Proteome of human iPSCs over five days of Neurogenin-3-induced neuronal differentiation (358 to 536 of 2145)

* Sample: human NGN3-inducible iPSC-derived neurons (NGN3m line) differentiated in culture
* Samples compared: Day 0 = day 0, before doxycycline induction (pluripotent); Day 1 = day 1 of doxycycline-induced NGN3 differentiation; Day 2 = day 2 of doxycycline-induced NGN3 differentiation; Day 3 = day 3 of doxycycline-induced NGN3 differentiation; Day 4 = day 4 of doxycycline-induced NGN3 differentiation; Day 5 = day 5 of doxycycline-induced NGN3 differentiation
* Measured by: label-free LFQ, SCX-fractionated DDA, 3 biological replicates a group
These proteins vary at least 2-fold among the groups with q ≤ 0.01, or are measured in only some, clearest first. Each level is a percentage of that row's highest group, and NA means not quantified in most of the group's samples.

| gene | name | Day 0 | Day 1 | Day 2 | Day 3 | Day 4 | Day 5 |
| --- | --- | --- | --- | --- | --- | --- | --- |
| JARID2 | Protein Jumonji | 100 | NA | NA | 13 | 23 | 8 |
| YAP1 | Transcriptional coactivator YAP1 | 100 | 92 | 71 | 44 | 21 | NA |
| SH3BGRL3 | SH3 domain-binding glutamic acid-rich-like protein 3 | 18 | 19 | 49 | 76 | 100 | 66 |
| TFRC | Transferrin receptor protein 1 | 100 | 45 | 30 | 34 | 24 | 24 |
| CTBP1 | C-terminal-binding protein 1 | 52 | 35 | 27 | 30 | 80 | 100 |
| IRF2BPL | Probable E3 ubiquitin-protein ligase IRF2BPL | 100 | 21 | 27 | 37 | 16 | 18 |
| RIF1 | Telomere-associated protein RIF1 | 100 | 77 | 62 | 48 | 33 | 27 |
| PLXND1 | Plexin-D1 | NA | 17 | 64 | 100 | 67 | 72 |
| MCMBP | Mini-chromosome maintenance complex-binding protein | 96 | 100 | 86 | 66 | 50 | 29 |
| PCNA | Proliferating cell nuclear antigen | 99 | 91 | 100 | 87 | 41 | 27 |
| ACSL1 | Long-chain-fatty-acid--CoA ligase 1 | 15 | 16 | 21 | 23 | 47 | 100 |
| AIF1L | Allograft inflammatory factor 1-like | 100 | 74 | 42 | 28 | 16 | NA |
| EEF1D | Elongation factor 1-delta | 83 | 100 | 72 | 47 | 44 | 30 |
| ZNF512 | Zinc finger protein 512 | 25 | 28 | 41 | 53 | 68 | 100 |
| PTPN13 | Tyrosine-protein phosphatase non-receptor type 13 | 100 | 46 | NA | NA | 16 | 52 |
| MTCL3 | Microtubule cross-linking factor 3 | NA | NA | NA | 10 | 59 | 100 |
| CFAP298 | Cilia- and flagella-associated protein 298 | 59 | 96 | 100 | 95 | 52 | 22 |
| LDB3 | LIM domain-binding protein 3 | NA | NA | 22 | 49 | 100 | 91 |
| ELAVL4 | ELAV-like protein 4 | NA | NA | NA | 17 | 53 | 100 |
| SCML2 | Sex comb on midleg-like protein 2 | 24 | 31 | 53 | 96 | 100 | 55 |
| QSER1 | Glutamine and serine-rich protein 1 | 100 | 66 | 55 | 40 | 35 | 19 |
| MSH2 | DNA mismatch repair protein Msh2 | 100 | 92 | 76 | 64 | 46 | 27 |
| DCTN2 | Dynactin subunit 2 | 28 | 37 | 43 | 52 | 64 | 100 |
| H1-4 | Histone H1.4 | 30 | 55 | 74 | 100 | 90 | 89 |
| CD200 | OX-2 membrane glycoprotein | 31 | 18 | NA | NA | 26 | 100 |
| SARM1 | NAD(+) hydrolase SARM1 | NA | NA | NA | 14 | 47 | 100 |
| JPT2 | Jupiter microtubule associated homolog 2 | 73 | 100 | 82 | 74 | 54 | 24 |
| ADAM10 | Disintegrin and metalloproteinase domain-containing protein 10 | 51 | 28 | 27 | 39 | 65 | 100 |
| PDZRN3 | E3 ubiquitin-protein ligase PDZRN3 | NA | 15 | 31 | 21 | 14 | 100 |
| NAGK | N-acetyl-D-glucosamine kinase | 29 | 42 | 69 | 94 | 100 | 99 |
| TST | Thiosulfate sulfurtransferase | 24 | 23 | 33 | 54 | 58 | 100 |
| SCCPDH | Saccharopine dehydrogenase-like oxidoreductase | 23 | 28 | 42 | 58 | 82 | 100 |
| QKI | KH domain-containing RNA-binding protein QKI | 100 | 81 | 81 | 92 | 50 | 26 |
| POLA1 | DNA polymerase alpha catalytic subunit | 100 | 94 | 83 | 85 | 38 | 19 |
| EIF2D | Eukaryotic translation initiation factor 2D | 100 | 61 | 39 | 32 | 30 | 20 |
| PRDX6 | Peroxiredoxin-6 | 100 | 93 | 74 | 67 | 48 | 31 |
| CORO2A | Coronin-2A | 28 | 21 | 33 | 40 | 64 | 100 |
| NUFIP2 | FMR1-interacting protein NUFIP2 | 100 | 83 | 61 | 48 | 43 | 27 |
| NT5DC1 | 5'-nucleotidase domain-containing protein 1 | 100 | 83 | 85 | 59 | 42 | 26 |
| LTV1 | Protein LTV1 homolog | 100 | 74 | 60 | 51 | 48 | 23 |
| ATP1A3 | Sodium/potassium-transporting ATPase subunit alpha-3 | 42 | 32 | 28 | 38 | 58 | 100 |
| CRABP2 | Cellular retinoic acid-binding protein 2 | 94 | 100 | 60 | 29 | 15 | NA |
| FKBP4 | Peptidyl-prolyl cis-trans isomerase FKBP4 | 92 | 100 | 96 | 63 | 48 | 30 |
| CACHD1 | VWFA and cache domain-containing protein 1 | 13 | 100 | 12 | NA | NA | NA |
| SELENOM | Selenoprotein M | NA | 20 | 60 | 57 | 81 | 100 |
| RNF114 | E3 ubiquitin-protein ligase RNF114 | 61 | 88 | 100 | 86 | 53 | 28 |
| PRKCD | Protein kinase C delta type | 23 | 12 | 54 | 51 | 81 | 100 |
| PCNP | PEST proteolytic signal-containing nuclear protein | 34 | 79 | 100 | 85 | 55 | 20 |
| IQSEC1 | IQ motif and SEC7 domain-containing protein 1 | 17 | 31 | 63 | 68 | 100 | 93 |
| ASS1 | Argininosuccinate synthase | 26 | 77 | 100 | 78 | 49 | 42 |
| DCTN1 | Dynactin subunit 1 | 29 | 41 | 53 | 60 | 82 | 100 |
| MASTL | Serine/threonine-protein kinase greatwall | 41 | 100 | 73 | 52 | 14 | NA |
| ZNF217 | Zinc finger protein 217 | 100 | 87 | 42 | 44 | 55 | 24 |
| NCS1 | Neuronal calcium sensor 1 | 22 | 34 | 44 | 76 | 88 | 100 |
| AK4 | Adenylate kinase 4, mitochondrial | 100 | 94 | 59 | 39 | 35 | 18 |
| RCN1 | Reticulocalbin-1 | 23 | 47 | 90 | 83 | 100 | 82 |
| PLCL2 | Inactive phospholipase C-like protein 2 | NA | 14 | 25 | 37 | 52 | 100 |
| SYT11 | Synaptotagmin-11 | NA | NA | NA | 20 | 80 | 100 |
| CORO1C | Coronin-1C | 31 | 37 | 48 | 55 | 79 | 100 |
| AHDC1 | Transcription factor Gibbin | NA | 19 | 66 | 67 | 75 | 100 |
| BTF3 | Transcription factor BTF3 | 100 | 73 | 66 | 37 | 30 | 19 |
| APBA2 | Amyloid-beta A4 precursor protein-binding family A member 2 | 17 | 26 | 44 | 77 | 86 | 100 |
| DECR1 | 2,4-dienoyl-CoA reductase [(3E)-enoyl-CoA-producing], mitochondrial | 30 | 45 | 42 | 52 | 70 | 100 |
| GSN | Gelsolin | 84 | 100 | 79 | 57 | 39 | 23 |
| MCM7 | DNA replication licensing factor MCM7 | 95 | 100 | 81 | 60 | 44 | 33 |
| APP | Amyloid-beta precursor protein | 67 | 25 | 26 | 35 | 51 | 100 |
| CACNA2D1 | Voltage-dependent calcium channel subunit alpha-2/delta-1 | 24 | 25 | 20 | 24 | 52 | 100 |
| PDK1 | [Pyruvate dehydrogenase (acetyl-transferring)] kinase isozyme 1, mitochondrial | 44 | NA | 22 | 45 | 64 | 100 |
| SEPTIN11 | Septin-11 | 31 | 71 | 100 | 99 | 85 | 74 |
| LRBA | Lipopolysaccharide-responsive and beige-like anchor protein | 98 | 100 | 77 | 64 | 44 | 30 |
| ECT2 | Protein ECT2 | 100 | 99 | 59 | 32 | 14 | 19 |
| KPNA2 | Importin subunit alpha-1 | 88 | 100 | 87 | 57 | 32 | 31 |
| PON2 | Serum paraoxonase/arylesterase 2 | 20 | 38 | 47 | 76 | 89 | 100 |
| VAMP2 | Vesicle-associated membrane protein 2 | NA | NA | 19 | 27 | 54 | 100 |
| CRACD | Capping protein-inhibiting regulator of actin dynamics | NA | NA | NA | 20 | 73 | 100 |
| MYO6 | Unconventional myosin-VI | 33 | 53 | 74 | 82 | 95 | 100 |
| SPAG7 | Sperm-associated antigen 7 | 100 | 96 | 93 | 66 | 68 | 26 |
| SLC12A2 | Solute carrier family 12 member 2 | 24 | 79 | 92 | 90 | 67 | 100 |
| STK26 | Serine/threonine-protein kinase 26 | 100 | 76 | 60 | 40 | 28 | 38 |
| OSBPL8 | Oxysterol-binding protein-related protein 8 | 32 | 30 | 34 | 40 | 63 | 100 |
| UNG | Uracil-DNA glycosylase | 100 | 40 | 29 | 16 | 21 | 31 |
| PRIM1 | DNA primase small subunit | 100 | 71 | 70 | 63 | 38 | 25 |
| PLS1 | Plastin-1 | 100 | 80 | 54 | 37 | 27 | NA |
| PLD3 | 5'-3' exonuclease PLD3 | 28 | 28 | 49 | 74 | 100 | 86 |
| KIF4A | Chromosome-associated kinesin KIF4A | 100 | 94 | 98 | 86 | 48 | 29 |
| SSNA1 | Microtubule nucleation factor SSNA1 | NA | 100 | 75 | 44 | 37 | 16 |
| SMYD5 | Protein-lysine N-trimethyltransferase SMYD5 | 81 | 100 | 97 | 64 | 53 | 21 |
| SMARCC2 | SWI/SNF related BAF chromatin remodeling complex subunit C2 | 33 | 20 | 30 | 35 | 63 | 100 |
| ESRP1 | Epithelial splicing regulatory protein 1 | 100 | 56 | 16 | NA | NA | NA |
| ATP2B1 | Plasma membrane calcium-transporting ATPase 1 | 37 | 27 | 25 | 34 | 65 | 100 |
| CREBBP | CREB-binding protein | 74 | 100 | 88 | 84 | 82 | 29 |
| NAA15 | N-alpha-acetyltransferase 15, NatA auxiliary subunit | 97 | 100 | 89 | 83 | 58 | 32 |
| KDM2B | Lysine-specific demethylase 2B | 100 | 39 | 25 | 34 | 49 | 58 |
| LIMA1 | LIM domain and actin-binding protein 1 | 29 | 55 | 68 | 59 | 86 | 100 |
| CASP3 | Caspase-3 | 47 | 38 | 31 | 28 | 60 | 100 |
| PC | Pyruvate carboxylase, mitochondrial | 31 | 49 | 53 | 59 | 61 | 100 |
| NHERF1 | Na(+)/H(+) exchange regulatory cofactor NHE-RF1 | 100 | 52 | 40 | 28 | 27 | 28 |
| DBN1 | Drebrin | 31 | 30 | 31 | 30 | 52 | 100 |
| IRGQ | Immunity-related GTPase family Q protein | 51 | 38 | 28 | 36 | 68 | 100 |
| HMGB2 | High mobility group protein B2 | 15 | 52 | 69 | 100 | 58 | 20 |
| CXADR | Coxsackievirus and adenovirus receptor | 81 | 100 | 60 | 23 | 34 | 50 |
| ACADVL | Very long-chain specific acyl-CoA dehydrogenase, mitochondrial | 32 | 37 | 45 | 60 | 70 | 100 |
| SPINT1 | Kunitz-type protease inhibitor 1 | 100 | 78 | 24 | NA | NA | NA |
| PBDC1 | Protein PBDC1 | 87 | 100 | 81 | 60 | 46 | 29 |
| TSR1 | Pre-rRNA-processing protein TSR1 homolog | 100 | 58 | 44 | 44 | 38 | 30 |
| HSD17B10 | 3-hydroxyacyl-CoA dehydrogenase type-2 | 27 | 30 | 36 | 42 | 42 | 100 |
| CRABP1 | Cellular retinoic acid-binding protein 1 | 68 | 100 | 62 | 32 | 23 | 28 |
| NACC1 | Nucleus accumbens-associated protein 1 | 100 | 74 | 58 | 57 | 49 | 27 |
| TCEA1 | Transcription elongation factor A protein 1 | 100 | 88 | 89 | 75 | 62 | 31 |
| NUSAP1 | Nucleolar and spindle-associated protein 1 | 61 | 74 | 100 | 73 | 23 | NA |
| MYO5A | Myosin VA | 25 | 41 | 53 | 70 | 100 | 84 |
| ATP5F1A | ATP synthase F(1) complex subunit alpha, mitochondrial | 31 | 33 | 38 | 47 | 54 | 100 |
| H3-7 | Histone H3-7 | 17 | 27 | 31 | 55 | 55 | 100 |
| CFL2 | Cofilin-2 | 31 | 59 | 89 | 99 | 100 | 92 |
| PPP1R18 | Phostensin | NA | NA | 23 | 33 | 51 | 100 |
| MAP7D3 | MAP7 domain-containing protein 3 | 49 | 49 | 62 | 100 | 68 | 16 |
| SLC1A5 | Neutral amino acid transporter B(0) | 100 | 55 | 28 | 32 | 21 | 48 |
| DNMT1 | DNA (cytosine-5)-methyltransferase 1 | 84 | 100 | 96 | 93 | 61 | 33 |
| ATP6V0A1 | V-type proton ATPase 116 kDa subunit a 1 | 30 | 26 | 31 | 39 | 61 | 100 |
| LLGL1 | Lethal(2) giant larvae protein homolog 1 | 66 | 44 | 27 | 35 | 63 | 100 |
| DYNC1I2 | Cytoplasmic dynein 1 intermediate chain 2 | 33 | 41 | 54 | 56 | 77 | 100 |
| DPPA4 | Developmental pluripotency-associated protein 4 | 100 | 91 | 57 | 40 | 42 | 26 |
| AASS | Alpha-aminoadipic semialdehyde synthase, mitochondrial | 100 | 60 | 41 | 34 | 34 | 41 |
| GINS2 | DNA replication complex GINS protein PSF2 | 81 | 89 | 100 | 69 | 48 | 27 |
| CADM3 | Cell adhesion molecule 3 | NA | NA | 26 | 35 | 70 | 100 |
| PDIA5 | Protein disulfide-isomerase A5 | 19 | 26 | 58 | 77 | 85 | 100 |
| TACC2 | Transforming acidic coiled-coil containing protein 2 | 26 | 49 | 92 | 88 | 81 | 100 |
| PGM2 | Phosphopentomutase | 100 | 88 | 74 | 71 | 50 | 30 |
| PLBD2 | Putative phospholipase B-like 2 | 35 | 27 | 43 | 46 | 77 | 100 |
| SLC25A24 | Mitochondrial adenyl nucleotide antiporter SLC25A24 | 32 | 33 | 35 | 54 | 73 | 100 |
| KRT19 | Keratin, type I cytoskeletal 19 | 69 | 100 | 67 | 51 | 35 | 27 |
| RPS21 | Small ribosomal subunit protein eS21 | 100 | 100 | 98 | 60 | 47 | 30 |
| ALDH4A1 | Delta-1-pyrroline-5-carboxylate dehydrogenase, mitochondrial | 35 | 36 | 37 | 52 | 73 | 100 |
| HMBS | Porphobilinogen deaminase | 94 | 99 | 100 | 88 | 69 | 29 |
| KIF23 | Kinesin-like protein KIF23 | 100 | 49 | 63 | 47 | 23 | 20 |
| LARP7 | La-related protein 7 | 30 | 62 | 78 | 100 | 96 | 80 |
| TP53I3 | Quinone oxidoreductase PIG3 | 30 | 76 | 100 | 85 | 59 | 30 |
| HARS2 | Histidine--tRNA ligase, mitochondrial | 29 | 29 | 37 | 59 | 83 | 100 |
| ETFA | Electron transfer flavoprotein subunit alpha, mitochondrial | 38 | 36 | 43 | 52 | 68 | 100 |
| SUCLG1 | Succinate--CoA ligase [ADP/GDP-forming] subunit alpha, mitochondrial | 31 | 51 | 69 | 76 | 98 | 100 |
| FLOT2 | Flotillin-2 | 42 | 33 | 37 | 45 | 65 | 100 |
| CFDP1 | Craniofacial development protein 1 | 67 | 82 | 100 | 60 | 72 | 20 |
| SEPTIN6 | Septin-6 | 31 | 42 | 48 | 57 | 75 | 100 |
| HSDL1 | Inactive hydroxysteroid dehydrogenase-like protein 1 | 20 | 21 | 22 | 34 | 69 | 100 |
| RPS19 | Small ribosomal subunit protein eS19 | 100 | 97 | 91 | 70 | 58 | 33 |
| SLC7A3 | Cationic amino acid transporter 3 | 100 | 42 | 26 | 13 | NA | 13 |
| AK3 | GTP:AMP phosphotransferase AK3, mitochondrial | 35 | 32 | 51 | 67 | 70 | 100 |
| KHDRBS3 | KH domain-containing, RNA-binding, signal transduction-associated protein 3 | 32 | 32 | 28 | 29 | 55 | 100 |
| ECPAS | Proteasome adapter and scaffold protein ECM29 | 100 | 66 | 48 | 44 | 40 | 33 |
| RPS23 | Small ribosomal subunit protein uS12 | 22 | 100 | 93 | 55 | 55 | 27 |
| ACTR10 | Actin-related protein 10 | 25 | 27 | 34 | 48 | 53 | 100 |
| PREX1 | Phosphatidylinositol 3,4,5-trisphosphate-dependent Rac exchanger 1 protein | NA | 28 | 55 | 57 | 73 | 100 |
| VASN | Vasorin | NA | 78 | 100 | 18 | NA | NA |
| UCHL1 | Ubiquitin carboxyl-terminal hydrolase isozyme L1 | 100 | 100 | 68 | 51 | 42 | 31 |
| DDAH1 | N(G),N(G)-dimethylarginine dimethylaminohydrolase 1 | 100 | 81 | 58 | 31 | 31 | 28 |
| RAB2B | Ras-related protein Rab-2B | 26 | 33 | 34 | 41 | 65 | 100 |
| CCDC6 | Coiled-coil domain-containing protein 6 | 92 | 100 | 80 | 57 | 48 | 30 |
| ATP8A1 | Phospholipid-transporting ATPase IA | NA | NA | NA | 22 | 58 | 100 |
| H1-10 | Histone H1.10 | 24 | 39 | 66 | 58 | 73 | 100 |
| TRMT1 | tRNA (guanine(26)-N(2))-dimethyltransferase | 100 | 80 | 51 | 34 | 31 | 27 |
| HJURP | Holliday junction recognition protein | 24 | 70 | 100 | 84 | 38 | NA |
| ZYX | Zyxin | 71 | 100 | 81 | 64 | 47 | 33 |
| FKBP5 | Peptidyl-prolyl cis-trans isomerase FKBP5 | 100 | 65 | 36 | 41 | 44 | 26 |
| LAMB1 | Laminin subunit beta-1 | 33 | 93 | 91 | 92 | 91 | 100 |
| PRIM2 | DNA primase large subunit | 100 | 79 | 80 | 62 | 33 | 26 |
| HMGB3 | High mobility group protein B3 | 78 | 100 | 95 | 77 | 73 | 33 |
| POLE | DNA polymerase epsilon catalytic subunit A | 100 | 97 | 93 | 76 | 35 | 24 |
| TMEM132E | Transmembrane protein 132E | NA | NA | NA | NA | 17 | 100 |
| HSPH1 | Heat shock protein 105 kDa | 49 | 92 | 100 | 67 | 47 | 38 |
| EPB41L5 | Band 4.1-like protein 5 | 26 | 51 | 61 | 64 | 76 | 100 |
| SH3GLB2 | Endophilin-B2 | NA | 19 | 38 | 58 | 75 | 100 |
| GATD3 | Glutamine amidotransferase class 1 domain containing 3 | 44 | 35 | 32 | 44 | 63 | 100 |
| IDH3G | Isocitrate dehydrogenase [NAD] subunit gamma, mitochondrial | 30 | 24 | 47 | 54 | 93 | 100 |
| HMGCR | 3-hydroxy-3-methylglutaryl-coenzyme A reductase | 36 | 100 | 36 | 32 | 36 | 44 |
| COLGALT1 | Procollagen galactosyltransferase 1 | 32 | 36 | 49 | 71 | 91 | 100 |
| TARS1 | Threonine--tRNA ligase 1, cytoplasmic | 100 | 95 | 73 | 50 | 42 | 38 |
| SFN | 14-3-3 protein sigma | 25 | NA | 100 | 95 | 87 | 42 |
| VIM | Vimentin | 19 | 19 | 46 | 86 | 100 | 99 |
| LARP4 | La-related protein 4 | 94 | 96 | 100 | 67 | 37 | 28 |